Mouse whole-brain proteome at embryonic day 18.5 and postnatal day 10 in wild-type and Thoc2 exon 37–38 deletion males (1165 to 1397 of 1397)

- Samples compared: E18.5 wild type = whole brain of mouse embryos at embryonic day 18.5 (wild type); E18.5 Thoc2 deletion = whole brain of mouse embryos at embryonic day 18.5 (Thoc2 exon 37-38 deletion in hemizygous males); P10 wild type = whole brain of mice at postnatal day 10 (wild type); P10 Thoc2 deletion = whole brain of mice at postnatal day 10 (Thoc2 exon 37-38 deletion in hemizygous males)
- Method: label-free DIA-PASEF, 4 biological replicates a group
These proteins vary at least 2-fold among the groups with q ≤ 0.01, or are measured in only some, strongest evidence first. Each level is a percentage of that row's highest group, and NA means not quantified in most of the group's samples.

gene	name	E18.5 wild type	E18.5 Thoc2 deletion	P10 wild type	P10 Thoc2 deletion
Sort1	Sortilin	36	70	86	100
Robo2	Roundabout homolog 2	100	61	31	29
Psmc2	26S proteasome regulatory subunit 7	85	100	53	48
Septin11	Septin-11	41	31	92	100
Tubb2a	Tubulin beta-2A chain	100	82	47	45
Slc25a25	Mitochondrial adenyl nucleotide antiporter SLC25A25	36	46	100	94
Pmm1	Phosphomannomutase 1	40	51	100	99
Kgd4	Alpha-ketoglutarate dehydrogenase component 4	38	33	100	76
Lap3	Cytosol aminopeptidase	40	50	94	100
Ube2n	Ubiquitin-conjugating enzyme E2 N	100	94	47	48
Ppie	Peptidyl-prolyl cis-trans isomerase E	100	43	29	44
Rps3a	Small ribosomal subunit protein eS1	60	100	43	40
Sart3	Spliceosome associated factor 3, U4/U6 recycling protein	72	100	39	48
Eif5a	Eukaryotic translation initiation factor 5A-1	28	29	100	85
Lsamp	Limbic system-associated membrane protein	47	29	100	92
Elob	Elongin-B	86	100	47	37
Dlst	Dihydrolipoyllysine-residue succinyltransferase component of 2-oxoglutarate dehydrogenase complex, mitochondrial	50	40	100	94
Ryr2	Ryanodine receptor 2	33	46	92	100
Aacs	Acetoacetyl-CoA synthetase	100	100	35	44
Cnot7	CCR4-NOT transcription complex subunit 7	96	100	39	51
Rpl27	Large ribosomal subunit protein eL27	100	99	45	41
Cacybp	Calcyclin-binding protein	100	75	48	41
Pgk1	Phosphoglycerate kinase 1	49	48	100	87
Eif4g1	Eukaryotic translation initiation factor 4 gamma 1	100	100	50	53
Glyr1	Cytokine-like nuclear factor N-PAC	77	100	36	34
Sestd1	SEC14 domain and spectrin repeat-containing protein 1	76	100	37	38
Gpd1	Glycerol-3-phosphate dehydrogenase [NAD(+)], cytoplasmic	35	29	97	100
Cops7b	COP9 signalosome complex subunit 7b	100	82	38	35
Gpx1	Glutathione peroxidase 1	100	71	43	29
Puf60	Poly(U)-binding-splicing factor PUF60	92	100	46	43
Rpl10a	Large ribosomal subunit protein uL1	88	100	47	39
Abcf1	ATP-binding cassette sub-family F member 1	52	100	41	44
Pitpna	Phosphatidylinositol transfer protein alpha isoform	48	40	94	100
Ndufa12	NADH dehydrogenase [ubiquinone] 1 alpha subcomplex subunit 12	44	45	100	97
Acad9	Complex I assembly factor ACAD9, mitochondrial	48	52	100	95
Cpe	Carboxypeptidase E	36	53	100	82
Dad1	Dolichyl-diphosphooligosaccharide--protein glycosyltransferase subunit DAD1	94	100	33	39
Ttll12	Tubulin--tyrosine ligase-like protein 12	100	100	49	42
Phyhipl	Phytanoyl-CoA hydroxylase-interacting protein-like	40	55	88	100
Iars2	Isoleucine--tRNA ligase, mitochondrial	41	36	100	99
Ptprz1	Receptor-type tyrosine-protein phosphatase zeta	44	50	85	100
Flnb	Filamin-B	97	100	43	39
Dnm3	Dynamin-3	56	47	100	96
Afdn	Afadin	82	100	46	49
Nipsnap1	Protein NipSnap homolog 1	58	34	96	100
Cct2	T-complex protein 1 subunit beta	100	84	51	50
Acot2	Acyl-coenzyme A thioesterase 2, mitochondrial	100	56	48	44
Micos13	MICOS complex subunit MIC13	36	54	95	100
Tbca	Tubulin-specific chaperone A	70	100	44	33
Rac1	Ras-related C3 botulinum toxin substrate 1	45	48	100	92
Armc1	Armadillo repeat-containing protein 1	32	31	100	93
Katnal1	Katanin p60 ATPase-containing subunit A-like 1	100	45	39	44
Cfl1	Cofilin-1	50	100	49	40
Sf3b3	Splicing factor 3B subunit 3	80	100	43	51
Smap1	Stromal membrane-associated protein 1	42	36	100	96
Mapk1	Mitogen-activated protein kinase 1	46	55	93	100
Coro1b	Coronin-1B	56	45	98	100
Ncl	Nucleolin	92	100	42	46
Nudt3	Diphosphoinositol polyphosphate phosphohydrolase 1	39	58	84	100
Sympk	Symplekin	100	73	38	31
Chd4	Chromodomain-helicase-DNA-binding protein 4	72	100	31	45
Gnl1	Guanine nucleotide-binding protein-like 1	36	85	85	100
Rnf40	E3 ubiquitin-protein ligase BRE1B	100	56	31	37
Tpm4	Tropomyosin alpha-4 chain	100	78	40	37
Ptges3	Prostaglandin E synthase 3	36	58	100	91
Supt5h	Transcription elongation factor SPT5	87	100	31	38
Cadm1	Cell adhesion molecule 1	46	51	100	94
Cox5a	Cytochrome c oxidase subunit 5A, mitochondrial	47	42	100	81
Arhgdib	Rho GDP-dissociation inhibitor 2	86	100	49	36
Smarcd1	SWI/SNF-related matrix-associated actin-dependent regulator of chromatin subfamily D member 1	82	100	38	41
Klc1	Kinesin light chain 1	100	89	54	46
RO60	RNA-binding protein Ro60	100	64	34	40
Npm1	Nucleophosmin	89	100	49	52
Aarsd1	Alanyl-tRNA editing protein Aarsd1	100	78	36	37
Ndufa2	NADH dehydrogenase [ubiquinone] 1 alpha subcomplex subunit 2	40	61	96	100
Snx16	Sorting nexin-16	74	100	43	33
Eif2s3x	Eukaryotic translation initiation factor 2 subunit 3, X-linked	72	100	41	43
Ppic	Peptidyl-prolyl cis-trans isomerase C	100	79	44	37
Itpa	Inosine triphosphate pyrophosphatase	100	98	46	45
Rps2	Small ribosomal subunit protein uS5	71	100	53	44
Sfxn3	Sideroflexin-3	41	42	97	100
Agpat3	1-acyl-sn-glycerol-3-phosphate acyltransferase gamma	43	32	100	76
Rpl12	Large ribosomal subunit protein uL11	100	70	53	41
Cox5b	Cytochrome c oxidase subunit 5B, mitochondrial	42	34	100	82
Adissp	Adipose-secreted signaling protein	53	36	100	99
Uba2	SUMO-activating enzyme subunit 2	92	100	48	47
Appl2	DCC-interacting protein 13-beta	38	NA	100	93
Ipo9	Importin-9	100	70	44	44
Khsrp	Far upstream element-binding protein 2	100	65	43	45
Kcnd2	A-type voltage-gated potassium channel KCND2	42	38	88	100
Nt5dc3	5'-nucleotidase domain-containing protein 3	48	48	100	88
Ipo4	Importin-4	91	100	39	38
Arpc2	Actin-related protein 2/3 complex subunit 2	38	48	87	100
Thumpd1	THUMP domain-containing protein 1	100	88	44	54
Sart1	U4/U6.U5 tri-snRNP-associated protein 1	100	86	33	43
Eef1a1	Elongation factor 1-alpha 1	92	100	50	44
Vps51	Vacuolar protein sorting-associated protein 51 homolog	52	39	96	100
Acat1	Acetyl-CoA acetyltransferase, mitochondrial	51	46	100	95
Mpi	Mannose-6-phosphate isomerase	58	41	100	75
Slc16a1	Monocarboxylate transporter 1	33	36	100	62
Vat1l	Synaptic vesicle membrane protein VAT-1 homolog-like	52	43	100	80
Scyl2	SCY1-like protein 2	100	76	42	41
Stau1	Double-stranded RNA-binding protein Staufen homolog 1	94	100	37	36
Ppp2r2a	Serine/threonine-protein phosphatase 2A 55 kDa regulatory subunit B alpha isoform	43	57	92	100
C3	Complement C3	100	94	43	46
Ndrg4	Protein NDRG4	45	44	100	96
Xpo5	Exportin-5	76	100	41	53
Blvra	Biliverdin reductase A	63	35	100	90
Ndufa4	Cytochrome c oxidase subunit NDUFA4	39	74	67	100
Lonp1	Lon protease homolog, mitochondrial	63	48	91	100
Atl1	Atlastin-1	51	42	99	100
Copg1	Coatomer subunit gamma-1	100	67	53	45
Cct3	T-complex protein 1 subunit gamma	100	90	48	47
Myo1b	Unconventional myosin-Ib	97	100	44	56
Plbd2	Putative phospholipase B-like 2	38	67	87	100
Rab3gap2	Rab3 GTPase-activating protein non-catalytic subunit	37	77	100	97
Dnajc7	DnaJ homolog subfamily C member 7	85	100	39	42
Ccdc6	Coiled-coil domain-containing protein 6	73	100	42	43
Clic4	Chloride intracellular channel protein 4	50	44	100	87
Ddx19a	ATP-dependent RNA helicase DDX19A	75	100	47	39
Oxsr1	Serine/threonine-protein kinase OSR1	100	89	54	50
Slc12a2	Solute carrier family 12 member 2	43	39	100	83
Copb1	Coatomer subunit beta	100	56	49	46
Rpl15	Large ribosomal subunit protein eL15	56	100	36	45
Pld3	5'-3' exonuclease PLD3	58	44	100	82
Sh3gl1	Endophilin-A2	40	52	99	100
Ahsa1	Activator of 90 kDa heat shock protein ATPase homolog 1	48	54	100	86
Rpl6	Large ribosomal subunit protein eL6	100	84	49	45
Dync1i2	Cytoplasmic dynein 1 intermediate chain 2	100	71	48	42
Sugp2	SURP and G-patch domain-containing protein 2	90	100	54	49
St13	Hsc70-interacting protein	100	89	52	47
Ddx42	ATP-dependent RNA helicase DDX42	78	100	48	47
Pcbp2	Poly(rC)-binding protein 2	100	87	50	45
Tagln3	Transgelin-3	44	70	84	100
As3mt	Arsenite methyltransferase	100	95	37	39
Erlin1	Erlin-1	100	94	61	46
Rabif	Guanine nucleotide exchange factor MSS4	100	78	37	65
Naa50	N-alpha-acetyltransferase 50	100	97	38	37
Stt3a	Dolichyl-diphosphooligosaccharide--protein glycosyltransferase subunit STT3A	88	100	42	39
Gapvd1	GTPase-activating protein and VPS9 domain-containing protein 1	63	100	42	46
Acaa1a	3-ketoacyl-CoA thiolase A, peroxisomal	100	58	67	44
Tcp1	T-complex protein 1 subunit alpha	100	96	48	53
Atp5mf	ATP synthase F(0) complex subunit f, mitochondrial	37	49	79	100
Rhoa	Transforming protein RhoA	42	82	77	100
Gtpbp1	GTP-binding protein 1	67	100	40	44
Septin6	Septin-6	51	46	100	98
Rer1	Protein RER1	100	66	47	45
Coasy	Bifunctional coenzyme A synthase	49	53	100	79
Vps26a	Vacuolar protein sorting-associated protein 26A	43	49	78	100
Psmb1	Proteasome subunit beta type-1	100	71	55	50
Arf6	ADP-ribosylation factor 6	55	41	80	100
Acta2	Actin, aortic smooth muscle	51	100	44	44
Epn2	Epsin-2	51	48	100	93
Skic8	Superkiller complex protein 8	100	82	45	50
Eif3f	Eukaryotic translation initiation factor 3 subunit F	100	69	44	38
Srm	Spermidine synthase	100	92	39	48
Farp1	FERM, ARHGEF and pleckstrin domain-containing protein 1	77	100	54	43
Nt5c3b	7-methylguanosine phosphate-specific 5'-nucleotidase	86	100	41	45
Necap1	Adaptin ear-binding coat-associated protein 1	60	45	89	100
Ehd4	EH domain-containing protein 4	39	41	79	100
Cetn2	Centrin-2	68	38	100	96
Arl3	ADP-ribosylation factor-like protein 3	100	88	56	47
Atp1b3	Sodium/potassium-transporting ATPase subunit beta-3	62	48	79	100
Impa1	Inositol monophosphatase 1	58	47	91	100
Map7d1	MAP7 domain-containing protein 1	100	76	53	39
Hmgb1	High mobility group protein B1	90	100	44	43
Eif3g	Eukaryotic translation initiation factor 3 subunit G	100	87	50	41
Ubl4a	Ubiquitin-like protein 4A	100	40	42	45
Palm	Paralemmin-1	54	44	100	91
Hsp90b1	Endoplasmin	99	100	61	50
Gcn1	Stalled ribosome sensor GCN1	100	82	55	45
Ufd1	Ubiquitin recognition factor in ER-associated degradation protein 1	100	93	47	44
Scfd1	Sec1 family domain-containing protein 1	100	80	55	47
Mthfd1l	Monofunctional C1-tetrahydrofolate synthase, mitochondrial	42	58	93	100
Ppp2r5b	Serine/threonine-protein phosphatase 2A 56 kDa regulatory subunit beta isoform	100	72	52	41
Safb	Scaffold attachment factor B1	100	98	47	48
Sbf1	Myotubularin-related protein 5	53	41	83	100
Nae1	NEDD8-activating enzyme E1 regulatory subunit	98	100	45	43
Ube2k	Ubiquitin-conjugating enzyme E2 K	76	100	51	48
Abhd6	Monoacylglycerol lipase ABHD6	43	85	100	89
Rpl4	Large ribosomal subunit protein uL4	69	100	47	47
Cmtr1	Cap-specific mRNA (nucleoside-2'-O-)-methyltransferase 1	100	98	41	48
Bpnt1	3'(2'),5'-bisphosphate nucleotidase 1	42	47	93	100
Eno1	Alpha-enolase	50	64	85	100
Ddx46	Probable ATP-dependent RNA helicase DDX46	74	100	48	46
Txnrd1	Thioredoxin reductase 1, cytoplasmic	100	79	46	47
Csnk2b	Casein kinase II subunit beta	41	96	98	100
Cyrib	CYFIP-related Rac1 interactor B	53	46	100	97
Ndrg1	Protein NDRG1	42	53	84	100
Tmx2	Thioredoxin-related transmembrane protein 2	45	85	88	100
Atp13a1	Endoplasmic reticulum transmembrane helix translocase	100	93	49	55
Clcn4	H(+)/Cl(-) exchange transporter 4	100	76	43	44
Plpbp	Pyridoxal phosphate homeostasis protein	49	80	100	100
Wasf1	Actin-binding protein WASF1	50	53	89	100
Gart	Trifunctional purine biosynthetic protein adenosine-3	61	100	48	50
Iqgap1	Ras GTPase-activating-like protein IQGAP1	100	95	49	44
Ppp6r2	Serine/threonine-protein phosphatase 6 regulatory subunit 2	43	50	100	88
Txnl1	Thioredoxin-like protein 1	100	70	56	49
Plaa	Phospholipase A-2-activating protein	100	73	60	50
Hsbp1	Heat shock factor-binding protein 1	100	66	61	48
Rab14	Ras-related protein Rab-14	56	49	93	100
Cab39	Calcium-binding protein 39	44	69	77	100
Camk1	Calcium/calmodulin-dependent protein kinase type 1	44	66	78	100
Me2	NAD-dependent malic enzyme, mitochondrial	78	43	83	100
Erc1	ELKS/Rab6-interacting/CAST family member 1	85	100	47	45
Ppp2ca	Serine/threonine-protein phosphatase 2A catalytic subunit alpha isoform	49	51	100	94
Gnai3	Guanine nucleotide-binding protein G(i) subunit alpha-3	100	88	45	51
Rpl14	Large ribosomal subunit protein eL14	87	100	48	45
Abce1	ATP-binding cassette sub-family E member 1	86	100	50	53
Pltp	Phospholipid transfer protein	46	100	82	90
Rab5b	Ras-related protein Rab-5B	62	49	81	100
Dhrs1	Dehydrogenase/reductase SDR family member 1	50	47	100	97
Igbp1	Immunoglobulin-binding protein 1	98	100	48	56
Tardbp	TAR DNA-binding protein 43	100	78	49	52
Tbcd	Tubulin-specific chaperone D	100	62	51	47
Bag4	BAG family molecular chaperone regulator 4	49	47	100	90
Nt5c	5'(3')-deoxyribonucleotidase, cytosolic type	49	48	93	100
Gsk3b	Glycogen synthase kinase-3 beta	100	48	74	55
Neo1	Neogenin	66	100	53	48
Slc17a7	Vesicular glutamate transporter 1	NA	NA	81	100
Scn1b	Sodium channel regulatory subunit beta-1	NA	NA	59	100
Vps13a	Intermembrane lipid transfer protein VPS13A	49	NA	91	100
Mbp	Myelin basic protein	NA	NA	100	89
Pnpla6	Patatin-like phospholipase domain-containing protein 6	58	NA	100	98
Mtfp1	Mitochondrial fission process protein 1	NA	NA	87	100
Prkcg	Protein kinase C gamma type	NA	NA	90	100
Itpka	Inositol-trisphosphate 3-kinase A	NA	NA	80	100
Mag	Myelin-associated glycoprotein	NA	NA	94	100
Mog	Myelin-oligodendrocyte glycoprotein	NA	NA	96	100
Brinp2	BMP/retinoic acid-inducible neural-specific protein 2	NA	NA	100	84
Gpr37l1	G-protein coupled receptor 37-like 1	NA	NA	87	100
Plp1	Myelin proteolipid protein	NA	NA	100	94
Ermn	Ermin	NA	NA	100	97